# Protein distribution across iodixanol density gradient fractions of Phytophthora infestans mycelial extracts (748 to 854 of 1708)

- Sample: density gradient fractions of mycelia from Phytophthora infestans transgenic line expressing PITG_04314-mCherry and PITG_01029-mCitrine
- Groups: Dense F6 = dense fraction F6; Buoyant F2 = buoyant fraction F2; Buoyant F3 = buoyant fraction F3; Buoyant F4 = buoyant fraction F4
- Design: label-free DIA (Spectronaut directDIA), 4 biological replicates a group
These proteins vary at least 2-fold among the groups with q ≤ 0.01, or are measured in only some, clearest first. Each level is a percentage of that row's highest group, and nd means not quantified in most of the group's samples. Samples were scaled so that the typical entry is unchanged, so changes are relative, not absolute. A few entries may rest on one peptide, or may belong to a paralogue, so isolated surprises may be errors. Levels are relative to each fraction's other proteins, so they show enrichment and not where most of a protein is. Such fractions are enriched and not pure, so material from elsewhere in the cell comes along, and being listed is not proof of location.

symbol	name	Dense F6	Buoyant F2	Buoyant F3	Buoyant F4
PITG_09600	conserved hypothetical protein	100	13	23	22
PITG_15392	leukotriene A-4 hydrolase-like protein	14	60	95	100
PITG_11205	Rab2 family GTPase, putative	12	100	84	61
PITG_17608	spermine synthase, putative	49	100	39	18
PITG_01203	mitogen-activated protein kinase, putative	100	10	16	21
PITG_04564	conserved hypothetical protein	100	29	15	12
PITG_17936	structural maintenance of chromosomes protein 4, putative	100	15	22	30
PITG_16720	conserved hypothetical protein	100	13	15	34
PITG_06710	conserved hypothetical protein	11	42	73	100
transcript=PITG_01029-mCitrine		16	71	81	100
PITG_05512	conserved hypothetical protein	100	34	19	18
PITG_09315	conserved hypothetical protein	11	44	51	100
PITG_16275	secreted RxLR effector peptide protein, putative	12	60	88	100
PITG_13387	conserved hypothetical protein	21	94	100	94
PITG_20689	eukaryotic translation initiation factor 3 subunit H, putative	100	22	24	34
PITG_10440	conserved hypothetical protein	100	19	11	18
PITG_02016	integrator complex subunit, putative	100	10	18	25
PITG_13806	conserved hypothetical protein	100	15	21	23
PITG_02035	conserved hypothetical protein	100	16	15	20
PITG_17958	heme/steroid binding domain-containing protein, putative	13	58	77	100
PITG_15866	conserved hypothetical protein	11	55	100	94
PITG_14730	nucleolar protein, putative	100	14	18	22
PITG_01922	40S ribosomal protein SA	100	25	18	20
PITG_23175	Crinkler (CRN) family protein	100	18	16	11
PITG_05551	ribose-phosphate pyrophosphokinase, putative	18	91	100	69
PITG_12683	conserved hypothetical protein	10	50	76	100
PITG_16649	chromosome transmission fidelity protein, putative	100	15	22	28
PITG_12550	conserved hypothetical protein	100	14	13	18
PITG_03351	DNA mismatch repair protein Msh6, putative	100	16	19	30
PITG_02267	coatomer subunit beta, putative	100	18	25	30
PITG_20686	hypothetical protein	100	19	22	24
PITG_19049	conserved hypothetical protein	6	49	100	99
PITG_20264	40S ribosomal protein S13	100	19	20	26
PITG_15398	conserved hypothetical protein	9	100	35	23
PITG_03604	conserved hypothetical protein	100	12	17	26
PITG_18725	conserved hypothetical protein	8	46	100	86
PITG_15476	malate dehydrogenase	100	82	33	20
PITG_18354	succinate dehydrogenase flavoprotein subunit, mitochondrial precursor	18	90	100	80
PITG_16757	40S ribosomal protein S15a	100	13	16	18
PITG_16054	60S ribosomal export protein nmd3, putative	100	18	16	21
PITG_06001	ATP-binding Cassette (ABC) superfamily	19	84	100	100
PITG_02744	conserved hypothetical protein	100	17	17	24
PITG_10006	conserved hypothetical protein	10	39	68	100
PITG_13842	conserved hypothetical protein	12	40	76	100
PITG_03780	tRNA wybutosine-synthesizing protein, putative	100	12	13	14
PITG_09285	conserved hypothetical protein	19	44	71	100
PITG_00058	protease inhibitor EpiC4	18	67	96	100
PITG_00148	programmed cell death 6-interacting protein, putative	11	100	78	61
PITG_16695	N-acetyltransferase 5	100	18	17	17
PITG_08692	conserved hypothetical protein	7	100	28	10
PITG_18912	nonsense transcript regulator	100	16	19	28
PITG_03548	nucleolar protein, putative	100	13	17	29
PITG_02286	chromatin-remodeling complex ATPase chain, putative	100	11	18	26
PITG_03750	endo-1,3(4)-beta-glucanase, putative	13	100	85	73
PITG_05289	conserved hypothetical protein	100	46	17	15
PITG_04628	conserved hypothetical protein	100	14	15	15
PITG_08552	conserved hypothetical protein	15	100	37	14
PITG_01725	ribosome biogenesis ATPase RIX7	100	14	16	18
PITG_06986	5'-3' exoribonuclease, putative	100	17	21	33
PITG_13153	GTP-binding protein, putative	100	17	17	25
PITG_10017	conserved hypothetical protein	100	8	10	12
PITG_12191	conserved hypothetical protein	100	18	23	31
PITG_07243	conserved hypothetical protein	10	100	73	55
PITG_06636	conserved hypothetical protein	100	21	23	33
PITG_00636	urease, putative	100	64	20	12
PITG_05301	translation elongation factor 1-alpha, putative	100	20	16	19
PITG_02752	ribosomal RNA methyltransferase nop2-like protein	100	16	17	26
PITG_05578	catalase-peroxidase, putative	14	49	86	100
PITG_03856	peptidyl-prolyl cis-trans isomerase, putative	100	74	39	22
PITG_12001	conserved hypothetical protein	100	20	16	33
PITG_19023	NADH-cytochrome b5 reductase, putative	22	84	100	87
PITG_02079	conserved hypothetical protein	6	39	76	100
PITG_04553	conserved hypothetical protein	100	22	35	51
PITG_05303	conserved hypothetical protein	15	100	83	56
PITG_17489	conserved hypothetical protein	9	100	43	11
PITG_13301	H - or Na -translocating F-type, V-type and A-type ATPase (F-ATPase) Superfamily	23	100	66	36
PITG_02736	U2 small nuclear ribonucleoprotein A', putative	100	20	27	37
PITG_10460	conserved hypothetical protein	100	8	25	25
PITG_18416	conserved hypothetical protein	100	11	13	18
PITG_19208	conserved hypothetical protein	9	34	100	99
PITG_22661	Nitric oxide dioxygenase (Pi-NOD1)	16	51	78	100
PITG_06171	splicing factor 3B subunit 1	100	14	18	30
PITG_09289	eukaryotic translation initiation factor 3 subunit F, putative	100	20	19	29
PITG_18088	conserved hypothetical protein	100	14	9	18
PITG_08491	12-oxophytodienoate reductase, putative	32	100	38	19
PITG_00397	eukaryotic translation initiation factor 3 subunit C, putative	100	23	27	32
PITG_10195	acyl-CoA desaturase	10	50	81	100
PITG_07975	methylcrotonoyl-CoA carboxylase beta chain, mitochondrial precursor	100	17	22	32
PITG_18411	conserved hypothetical protein	100	6	11	12
PITG_03757		15	93	100	89
PITG_11982	conserved hypothetical protein	86	100	31	14
PITG_15630	conserved hypothetical protein	26	100	42	13
PITG_19063	hypothetical protein	6	79	100	83
PITG_05250	tRNA (adenine-N(1)-)-methyltransferase catalytic subunit, putative	100	16	11	11
PITG_19096	phospho-2-dehydro-3-deoxyheptonate aldolase	19	48	72	100
PITG_00220	general transcription factor IIH subunit, putative	100	12	17	23
PITG_09942	DEAD/DEAH box RNA helicase, putative	100	18	25	35
PITG_05582	glutathione S-transferase, putative	41	100	37	18
PITG_00960	conserved hypothetical protein	100	22	13	14
PITG_08974	conserved hypothetical protein	100	33	24	22
PITG_06324	hypothetical protein	16	100	42	16
PITG_01599	coronin-like protein, putative	100	34	25	21
PITG_10916	eukaryotic translation initiation factor 3, putative	100	20	19	29
PITG_19007	conserved hypothetical protein	100	14	21	26
PITG_14248	rRNA-processing protein EBP2, putative	100	18	20	26
PITG_13757	conserved hypothetical protein	100	19	23	36
PITG_12864	asparaginyl-tRNA synthetase	100	32	26	24